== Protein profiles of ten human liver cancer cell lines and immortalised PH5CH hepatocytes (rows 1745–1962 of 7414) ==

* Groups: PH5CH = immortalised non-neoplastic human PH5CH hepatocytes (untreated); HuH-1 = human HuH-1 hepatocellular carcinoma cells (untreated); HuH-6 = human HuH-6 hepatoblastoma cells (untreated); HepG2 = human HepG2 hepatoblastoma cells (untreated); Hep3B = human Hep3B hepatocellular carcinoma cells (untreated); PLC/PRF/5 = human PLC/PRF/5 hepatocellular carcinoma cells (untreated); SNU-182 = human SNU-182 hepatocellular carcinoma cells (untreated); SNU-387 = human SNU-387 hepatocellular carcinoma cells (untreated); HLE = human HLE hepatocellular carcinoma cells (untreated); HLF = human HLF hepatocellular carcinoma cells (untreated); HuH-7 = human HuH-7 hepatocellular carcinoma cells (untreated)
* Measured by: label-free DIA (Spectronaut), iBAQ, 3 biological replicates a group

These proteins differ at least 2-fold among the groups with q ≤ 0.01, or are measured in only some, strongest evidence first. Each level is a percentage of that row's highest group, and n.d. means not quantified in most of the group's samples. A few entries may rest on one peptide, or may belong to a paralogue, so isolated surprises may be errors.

symbol	description	PH5CH	HuH-1	HuH-6	HepG2	Hep3B	PLC/PRF/5	SNU-182	SNU-387	HLE	HLF	HuH-7
MORF4L2	Mortality factor 4-like protein 2	40	23	100	24	12	23	33	23	29	32	31
SLC43A3	Equilibrative nucleobase transporter 1	100	n.d.	16	n.d.	98	n.d.	n.d.	31	n.d.	5	12
PARVA	Alpha-parvin	44	16	31	25	21	12	40	100	30	36	25
YJU2	Splicing factor YJU2	31	63	35	39	100	40	11	18	32	31	66
MECR	Enoyl-[acyl-carrier-protein] reductase, mitochondrial	25	75	94	85	51	16	70	100	32	38	33
ITPRIP	Inositol 1,4,5-trisphosphate receptor-interacting protein	46	n.d.	6	14	5	n.d.	51	49	100	67	14
ACAD11	Acyl-CoA dehydrogenase family member 11	33	n.d.	87	63	41	100	9	9	n.d.	5	82
POLA2	DNA polymerase alpha subunit B	86	37	54	18	35	39	38	27	100	79	30
WDR12	Ribosome biogenesis protein WDR12	30	52	60	100	41	65	40	20	65	66	49
GNAQ	Guanine nucleotide-binding protein G(q) subunit alpha	25	21	35	23	29	16	33	100	27	25	24
GORASP2	Golgi reassembly-stacking protein 2	29	36	57	63	57	50	50	100	24	19	67
IGFBP7	Insulin-like growth factor-binding protein 7	22	n.d.	17	n.d.	8	n.d.	100	19	49	64	n.d.
ATP2B1	Plasma membrane calcium-transporting ATPase 1	39	67	46	32	57	47	49	90	15	23	100
ZNF330	Zinc finger protein 330	56	32	23	31	26	25	14	4	100	83	16
HSPA13	Heat shock 70 kDa protein 13	57	14	27	53	47	100	57	30	82	60	47
CRLF3	Cytokine receptor-like factor 3	45	64	42	17	27	58	19	36	100	92	55
NUCB2	Nucleobindin-2	26	7	18	32	15	28	21	100	38	29	25
UQCRC2	Cytochrome b-c1 complex subunit 2, mitochondrial	47	78	43	100	20	27	57	35	52	43	38
PCYT2	Ethanolamine-phosphate cytidylyltransferase	14	37	41	100	59	30	12	35	12	20	98
VCL	Vinculin	37	18	44	15	15	40	41	71	58	100	36
PSRC1	Proline/serine-rich coiled-coil protein 1	70	11	100	4	37	19	37	53	79	92	19
CDK5	Cyclin-dependent kinase 5	32	33	22	28	38	62	100	70	29	30	33
TCEAL4	Transcription elongation factor A protein-like 4	96	24	43	48	22	68	71	100	61	61	17
COL14A1	Collagen alpha-1(XIV) chain	n.d.	n.d.	6	2	5	n.d.	3	<1	n.d.	n.d.	100
DPM3	Dolichol-phosphate mannosyltransferase subunit 3	29	67	50	39	47	100	11	66	31	30	44
ETFB	Electron transfer flavoprotein subunit beta	19	100	54	74	65	45	25	42	29	22	67
RASSF4	Ras association domain-containing protein 4	9	28	8	100	34	27	n.d.	98	n.d.	n.d.	39
DHCR7	7-dehydrocholesterol reductase	18	25	31	21	41	26	15	37	16	15	100
THG1L	Probable tRNA(His) guanylyltransferase	73	43	44	40	32	68	94	75	86	100	13
CENPB	Major centromere autoantigen B	100	38	44	44	36	11	18	90	82	97	29
SMAD3	Mothers against decapentaplegic homolog 3	49	26	29	12	25	24	40	100	91	77	20
CAST	Calpastatin	36	20	43	11	47	24	23	100	46	34	13
RASA3	Ras GTPase-activating protein 3	44	5	7	10	13	9	69	100	26	52	9
ANKRD13A	Ankyrin repeat domain-containing protein 13A	54	6	100	34	56	19	44	57	42	51	46
CHM	Rab proteins geranylgeranyltransferase component A 1	90	64	44	34	75	52	61	80	100	90	7
WFS1	Wolframin	38	18	25	50	25	51	36	17	35	34	100
BCL3	B-cell lymphoma 3 protein	15	59	n.d.	6	29	72	25	100	100	56	28
IDH3G	Isocitrate dehydrogenase [NAD] subunit gamma, mitochondrial	25	99	41	41	19	100	71	81	24	27	46
UBA7	Ubiquitin-like modifier-activating enzyme 7	6	16	n.d.	25	n.d.	n.d.	15	100	n.d.	5	2
ATE1	Arginyl-tRNA--protein transferase 1	30	100	41	69	16	60	28	34	40	39	49
ETFDH	Electron transfer flavoprotein-ubiquinone oxidoreductase, mitochondrial	62	63	9	32	57	100	10	32	63	65	39
VMA21	Vacuolar ATPase assembly integral membrane protein VMA21	18	17	11	9	13	11	17	100	22	24	4
PRPS1	Ribose-phosphate pyrophosphokinase 1	21	9	6	9	9	13	33	12	100	30	8
MARCKS	Myristoylated alanine-rich C-kinase substrate	34	46	6	23	62	65	35	59	39	30	100
SCO2	Protein SCO2 homolog, mitochondrial	43	51	38	64	100	39	10	29	52	34	34
STOM	Stomatin	39	76	n.d.	47	50	54	12	46	40	30	100
NT5C2	Cytosolic purine 5'-nucleotidase	43	38	33	33	38	100	31	22	20	21	44
TDRD7	Tudor domain-containing protein 7	13	59	85	29	19	30	21	100	24	25	48
XRN1	5'-3' exoribonuclease 1	67	42	17	30	27	27	66	100	46	44	31
KPNA3	Importin subunit alpha-4	47	27	100	55	19	47	41	49	51	50	47
CTTN	Src substrate cortactin	27	21	25	17	52	16	21	100	24	20	19
AFMID	Kynurenine formamidase	n.d.	10	n.d.	100	18	21	3	n.d.	n.d.	n.d.	25
F3	Tissue factor	17	n.d.	5	n.d.	n.d.	n.d.	7	100	n.d.	3	5
NTAQ1	Protein N-terminal glutamine amidohydrolase	36	9	35	36	27	30	100	9	15	17	11
NCDN	Neurochondrin	49	35	31	17	36	20	41	25	100	85	21
LRRC8E	Volume-regulated anion channel subunit LRRC8E	100	7	36	51	6	17	30	35	3	12	10
PPP2R1B	Serine/threonine-protein phosphatase 2A 65 kDa regulatory subunit A beta isoform	31	21	33	29	32	100	23	13	35	35	48
FOXP1	Forkhead box protein P1	36	44	63	100	72	35	91	59	13	22	80
Mgu	Uroporphyrinogen-III synthase	38	7	33	27	50	32	92	100	16	17	21
NCBP2AS2	Protein NCBP2AS2	30	98	34	100	45	36	27	n.d.	23	7	11
MAPK3	Mitogen-activated protein kinase 3	64	22	38	90	65	54	73	100	78	77	44
PCYOX1L	Prenylcysteine oxidase 1-like	34	n.d.	11	12	24	5	100	27	15	17	19
ALDH18A1	Delta-1-pyrroline-5-carboxylate synthase	34	43	52	100	46	53	74	70	26	24	76
DDX21	Nucleolar RNA helicase 2	93	100	95	62	39	57	33	23	93	87	57
SH3GLB1	Endophilin-B1	17	19	30	25	20	30	35	100	33	31	17
HNRNPUL2	Heterogeneous nuclear ribonucleoprotein U-like protein 2	64	52	25	51	100	51	79	65	71	66	60
PRMT5	Protein arginine N-methyltransferase 5	42	87	42	100	50	27	50	40	98	96	63
MOSPD1	Motile sperm domain-containing protein 1	10	19	100	1	5	18	n.d.	59	10	n.d.	14
DHRSX	Polyprenol dehydrogenase	26	n.d.	13	28	7	48	30	100	9	8	11
UAP1	UDP-N-acetylhexosamine pyrophosphorylase	47	27	13	28	30	44	23	67	99	100	46
CNNM2	Metal transporter CNNM2	22	33	37	78	15	100	19	3	29	23	32
FAM177A1	Protein FAM177A1	37	21	19	22	20	12	61	100	48	43	30
PTCD3	Small ribosomal subunit protein mS39	52	69	68	100	24	68	64	44	41	41	43
ATXN10	Ataxin-10	84	20	77	54	100	34	42	31	59	59	51
WASF1	Actin-binding protein WASF1	97	84	9	40	76	58	90	30	100	86	78
IRGQ	Immunity-related GTPase family Q protein	37	34	24	19	64	37	56	43	21	21	100
CCNDBP1	Cyclin-D1-binding protein 1	22	100	23	18	46	60	15	44	20	15	35
NIT1	Deaminated glutathione amidase	15	54	41	34	26	100	19	19	55	79	31
SLC9A7	Sodium/hydrogen exchanger 7	7	7	16	2	n.d.	n.d.	8	100	n.d.	n.d.	12
POSTN	Periostin	28	10	16	17	35	5	71	100	19	10	29
RPF1	Ribosome production factor 1	27	40	69	74	13	57	22	13	100	90	36
LAMP2	Lysosome-associated membrane glycoprotein 2	14	8	14	16	13	20	42	100	18	10	20
CD320	CD320 antigen	84	44	100	47	63	38	9	7	n.d.	25	51
TUT7	Terminal uridylyltransferase 7	42	71	6	40	77	40	49	100	27	22	29
NFATC2IP	NFATC2-interacting protein	100	68	60	55	25	36	9	35	92	92	35
DONSON	Protein downstream neighbor of Son	100	34	53	38	67	85	6	12	51	85	31
FHL3	Four and a half LIM domains protein 3	58	15	69	31	82	11	100	93	18	30	32
ZNF362	Zinc finger protein 362	18	10	14	34	18	11	100	14	11	10	22
HP1BP3	Heterochromatin protein 1-binding protein 3	36	18	23	36	38	39	39	100	46	47	50
SIL1	Nucleotide exchange factor SIL1	20	24	100	35	25	47	39	25	43	47	25
ACAT2	Acetyl-CoA acetyltransferase, cytosolic	31	39	28	45	60	54	18	13	19	24	100
ABHD14B	Putative protein-lysine deacylase ABHD14B	25	100	41	95	23	75	31	45	38	45	20
KRT20	Keratin, type I cytoskeletal 20	3	45	n.d.	n.d.	n.d.	100	n.d.	n.d.	n.d.	8	n.d.
SDR39U1	Epimerase family protein SDR39U1	17	15	5	100	42	16	69	20	18	16	8
ITFG2	KICSTOR complex protein ITFG2	53	30	40	10	100	78	31	18	87	72	27
DUS3L	tRNA-dihydrouridine(47) synthase [NAD(P)(+)]-like	12	100	49	48	63	43	15	13	40	21	35
MPP1	55 kDa erythrocyte membrane protein	7	26	26	30	14	48	27	66	94	100	40
RPF2	Ribosome production factor 2 homolog	29	55	41	66	23	100	19	14	71	61	49
USP14	Ubiquitin carboxyl-terminal hydrolase 14	86	50	34	26	21	56	100	56	42	52	46
DLG3	Disks large homolog 3	35	2	100	22	39	n.d.	29	51	n.d.	n.d.	n.d.
SLAIN2	SLAIN motif-containing protein 2	65	14	27	22	29	32	43	100	38	34	39
GREB1	Protein GREB1	n.d.	n.d.	4	100	8	n.d.	n.d.	n.d.	n.d.	n.d.	20
DNM1	Dynamin-1	100	35	22	15	27	36	19	39	25	16	20
MDM2	E3 ubiquitin-protein ligase Mdm2	<1	n.d.	100	9	n.d.	<1	n.d.	1	<1	<1	3
TRIP13	Pachytene checkpoint protein 2 homolog	61	40	48	14	27	30	100	53	50	75	21
STX10	Syntaxin-10	46	18	6	27	30	11	30	100	48	27	46
DHRS3	Short-chain dehydrogenase/reductase 3	3	41	30	36	59	100	18	5	11	4	36
SGPL1	Sphingosine-1-phosphate lyase 1	55	36	61	99	22	52	100	28	45	44	32
SLC30A9	Proton-coupled zinc antiporter SLC30A9, mitochondrial	52	17	12	51	100	29	38	42	53	65	19
LPIN2	Phosphatidate phosphatase LPIN2	10	30	52	38	63	44	58	100	9	19	60
TOE1	Target of EGR1 protein 1	27	28	100	21	20	9	15	13	17	33	18
ATAD2	ATPase family AAA domain-containing protein 2	100	44	17	78	56	17	18	17	32	34	92
RTL8C	Retrotransposon Gag-like protein 8C	38	17	29	40	26	38	78	100	83	66	56
CDC123	Translation initiation factor eIF2 assembly protein	29	48	52	19	28	100	20	25	52	65	20
STX3	Syntaxin-3	30	10	100	7	57	29	46	10	67	30	61
BDH1	D-beta-hydroxybutyrate dehydrogenase, mitochondrial	n.d.	100	n.d.	83	13	n.d.	n.d.	n.d.	n.d.	n.d.	3
PJA1	E3 ubiquitin-protein ligase Praja-1	30	15	34	5	5	35	86	100	9	n.d.	n.d.
UBE2L6	Ubiquitin/ISG15-conjugating enzyme E2 L6	27	34	16	38	n.d.	11	n.d.	69	62	100	77
RUFY2	RUN and FYVE domain-containing protein 2	90	48	51	28	15	38	79	93	100	84	25
CPT2	Carnitine O-palmitoyltransferase 2, mitochondrial	42	58	100	81	67	84	77	54	22	26	66
ARPC4	Actin-related protein 2/3 complex subunit 4	41	35	36	28	45	24	55	100	24	26	37
MEX3D	RNA-binding protein MEX3D	58	36	17	21	100	8	33	35	21	15	66
SYNE2	Nesprin-2	69	13	17	34	38	24	10	73	100	70	46
GGCX	Vitamin K-dependent gamma-carboxylase	19	29	59	72	100	62	27	45	44	44	97
MBNL2	Muscleblind-like protein 2	30	17	20	35	52	14	48	100	6	17	20
DHX32	Putative pre-mRNA-splicing factor ATP-dependent RNA helicase DHX32	30	22	71	21	32	41	26	100	21	56	2
KLB	Beta-klotho	n.d.	n.d.	n.d.	39	33	5	n.d.	n.d.	n.d.	n.d.	100
TXLNG	Gamma-taxilin	33	26	31	31	19	69	100	17	37	34	40
CEMIP2	Cell surface hyaluronidase CEMIP2	20	35	72	41	91	63	55	27	12	22	100
GAS2L3	GAS2-like protein 3	8	13	10	n.d.	6	14	n.d.	6	28	23	100
CRYM	Ketimine reductase mu-crystallin	4	34	23	4	19	62	5	n.d.	86	100	10
SYNE1	Nesprin-1	19	22	29	11	6	28	23	1	35	100	14
PBK	Lymphokine-activated killer T-cell-originated protein kinase	48	13	27	10	12	38	14	26	100	43	56
SGMS1	Phosphatidylcholine:ceramide cholinephosphotransferase 1	38	50	13	6	42	18	n.d.	46	23	19	100
DNASE2	Deoxyribonuclease-2-alpha	47	13	58	12	62	100	n.d.	51	28	34	52
KIN	DNA/RNA-binding protein KIN17	40	60	61	61	53	100	12	34	60	67	49
ELOVL7	Very long chain fatty acid elongase 7	7	n.d.	17	4	21	78	24	n.d.	100	45	12
LCLAT1	Lysocardiolipin acyltransferase 1	30	47	59	63	16	100	72	42	42	45	40
EIF2AK2	Interferon-induced, double-stranded RNA-activated protein kinase	66	66	80	54	19	77	100	57	59	69	28
DMAC2L	ATP synthase subunit s, mitochondrial	17	78	22	100	34	19	60	40	17	15	8
UACA	Uveal autoantigen with coiled-coil domains and ankyrin repeats	45	18	64	11	19	30	75	100	28	35	23
SEC14L1	SEC14-like protein 1	14	21	9	32	25	31	18	17	100	45	67
TOR3A	Torsin-3A	39	21	36	21	22	50	34	22	77	100	9
TBC1D2	TBC1 domain family member 2A	32	13	8	8	8	14	6	100	14	25	12
CDK4	Cyclin-dependent kinase 4	76	37	26	24	100	25	49	18	31	32	22
HACD2	Very-long-chain (3R)-3-hydroxyacyl-CoA dehydratase 2	46	54	24	69	100	62	14	67	21	24	95
B4GALT4	Beta-1,4-galactosyltransferase 4	22	14	100	13	21	17	56	8	11	10	77
YIF1A	Protein YIF1A	13	29	27	33	13	35	45	100	14	16	26
CEP170	Centrosomal protein of 170 kDa	100	23	18	16	82	21	90	74	48	69	38
NYNRIN	Protein NYNRIN	3	4	7	19	5	4	100	7	4	5	7
TFB1M	Dimethyladenosine transferase 1, mitochondrial	28	20	48	100	63	31	10	10	26	25	19
MAT2B	Methionine adenosyltransferase 2 subunit beta	54	54	21	60	27	69	73	100	98	77	56
EPHB1	Ephrin type-B receptor 1	45	9	33	16	18	9	64	62	100	45	34
SIRT2	NAD-dependent protein deacetylase sirtuin-2	24	31	5	26	23	40	100	78	27	30	13
BLVRA	Biliverdin reductase A	27	28	25	43	32	100	29	58	28	42	14
TSPAN13	Tetraspanin-13	2	58	100	n.d.	63	84	72	n.d.	n.d.	n.d.	22
TANK	TRAF family member-associated NF-kappa-B activator	69	29	3	25	41	44	32	100	38	18	67
IFT25	Intraflagellar transport protein 25 homolog	6	14	50	8	3	100	25	5	12	29	7
NUAK2	NUAK family SNF1-like kinase 2	100	n.d.	68	2	66	17	82	n.d.	74	47	24
MCM5	DNA replication licensing factor MCM5	77	69	67	35	100	39	36	27	95	91	72
WDR47	WD repeat-containing protein 47	23	15	21	20	13	16	100	78	63	57	10
SOX9	Transcription factor SOX-9	10	9	26	100	84	6	57	32	12	19	90
GLG1	Golgi apparatus protein 1	39	22	34	100	41	99	50	42	17	17	60
DBNL	Drebrin-like protein	52	29	42	19	80	38	32	100	50	61	30
TOP3A	DNA topoisomerase 3-alpha	55	54	40	27	51	15	100	17	52	61	31
FMO3	Flavin-containing monooxygenase 3	n.d.	100	n.d.	n.d.	n.d.	n.d.	n.d.	6	n.d.	2	n.d.
UQCC1	Ubiquinol-cytochrome c reductase complex assembly factor 1	31	94	11	100	9	67	45	26	25	60	33
ADI1	Acireductone dioxygenase	42	100	23	72	42	57	70	20	16	26	90
IGF1R	Insulin-like growth factor 1 receptor	100	33	68	89	89	5	16	n.d.	6	2	55
NUCB1	Nucleobindin-1	46	9	37	51	36	9	69	100	58	32	24
GYG2	Glycogenin-2	5	n.d.	51	19	8	25	12	n.d.	n.d.	n.d.	100
SRI	Sorcin	27	16	5	n.d.	24	19	30	100	<1	10	23
NCAPH	Condensin complex subunit 2	59	24	21	13	35	18	24	100	38	26	25
BCCIP	BRCA2 and CDKN1A-interacting protein	50	100	52	66	50	77	24	32	78	73	46
GPX4	Phospholipid hydroperoxide glutathione peroxidase GPX4	22	26	22	33	73	43	71	100	22	13	40
TNRC6A	Trinucleotide repeat-containing gene 6A protein	53	35	19	26	44	19	13	16	100	86	19
MYO15B	Unconventional myosin-XVB	n.d.	100	n.d.	21	n.d.	<1	n.d.	n.d.	n.d.	n.d.	n.d.
KIF11	Kinesin-like protein KIF11	100	29	55	15	39	21	19	31	73	70	31
CD99	CD99 antigen	21	3	12	5	4	7	10	100	12	5	26
OSBPL10	Oxysterol-binding protein-related protein 10	24	21	100	49	28	16	37	51	27	26	29
ANXA5	Annexin A5	46	22	32	47	31	44	81	100	32	34	56
KIF14	Kinesin-like protein KIF14	100	37	30	7	86	46	40	47	52	80	34
CLN6	Ceroid-lipofuscinosis neuronal protein 6	34	54	100	24	34	82	27	9	29	30	46
SLC22A9	Organic anion transporter 7	5	42	n.d.	12	26	n.d.	n.d.	n.d.	n.d.	n.d.	100
ABRACL	Costars family protein ABRACL	29	52	45	5	27	80	100	19	21	26	46
PGLS	6-phosphogluconolactonase	57	20	37	34	54	52	59	100	35	30	33
BRAF	Serine/threonine-protein kinase B-raf	10	32	66	6	25	100	17	6	10	15	85
RSAD1	Radical S-adenosyl methionine domain-containing protein 1, mitochondrial	21	18	5	100	42	33	11	22	25	20	9
LIG1	DNA ligase 1	100	82	57	34	61	22	26	40	65	65	60
AASDHPPT	L-aminoadipate-semialdehyde dehydrogenase-phosphopantetheinyl transferase	23	40	38	36	29	38	100	20	83	76	27
MYRF	Myelin regulatory factor	55	2	n.d.	7	65	n.d.	100	20	n.d.	38	9
PDHA1	Pyruvate dehydrogenase E1 component subunit alpha, somatic form, mitochondrial	28	51	57	68	27	66	100	28	34	33	61
HSD17B2	17-beta-hydroxysteroid dehydrogenase type 2	n.d.	66	19	100	8	n.d.	96	n.d.	n.d.	n.d.	20
BAIAP2L1	BAR/IMD domain-containing adapter protein 2-like 1	23	79	75	21	100	78	32	18	33	22	88
NAT10	RNA cytidine acetyltransferase	61	61	94	100	59	74	53	27	81	79	35
SEC24A	Protein transport protein Sec24A	28	77	46	64	46	62	52	86	32	32	100
GMNN	Geminin	100	22	55	48	77	30	12	25	49	58	40
CENPK	Centromere protein K	66	20	35	12	40	3	37	55	100	60	55
PNPT1	Polyribonucleotide nucleotidyltransferase 1, mitochondrial	39	66	100	70	40	72	91	29	44	43	24
NFATC2	Nuclear factor of activated T-cells, cytoplasmic 2	n.d.	n.d.	39	58	100	n.d.	n.d.	n.d.	11	n.d.	40
EXOC4	Exocyst complex component 4	52	51	20	40	56	61	82	100	43	47	32
PREB	Guanine nucleotide-exchange factor SEC12	21	56	56	89	28	100	63	33	47	46	42
TXNIP	Thioredoxin-interacting protein	3	4	n.d.	39	8	6	39	100	2	2	2
BAIAP2	BAR/IMD domain-containing adapter protein 2	100	25	74	70	22	15	78	74	44	63	32
GLTPD2	Glycolipid transfer protein domain-containing protein 2	n.d.	88	11	34	88	81	7	n.d.	n.d.	n.d.	100
CHD3	Chromodomain-helicase-DNA-binding protein 3	100	22	36	5	38	5	69	36	53	63	40
PRKD3	Serine/threonine-protein kinase D3	49	18	10	26	74	33	84	19	57	45	100
PDCD2L	Programmed cell death protein 2-like	44	100	51	35	83	48	64	16	89	81	46
CCDC127	Coiled-coil domain-containing protein 127	35	20	19	48	39	40	100	66	32	32	4
WWC2	Protein WWC2	20	12	100	35	21	n.d.	37	16	55	59	23
HSP90B2P	Putative endoplasmin-like protein	42	21	50	100	55	93	62	87	52	52	76
CBX5	Chromobox protein homolog 5	57	41	41	21	63	31	30	32	50	60	100
NUMBL	Numb-like protein	45	17	8	10	7	14	100	38	33	20	8
SLC7A5	Large neutral amino acids transporter small subunit 1	100	16	21	78	28	37	90	41	19	18	51
CNPY4	Protein canopy homolog 4	29	4	8	10	66	36	17	100	43	32	45
SH3PXD2A	SH3 and PX domain-containing protein 2A	n.d.	9	19	20	16	46	100	2	n.d.	n.d.	16
ATF7IP	Activating transcription factor 7-interacting protein 1	55	40	61	10	54	34	29	41	91	100	57
FILIP1L	Filamin A-interacting protein 1-like	19	8	18	28	38	9	23	100	16	18	28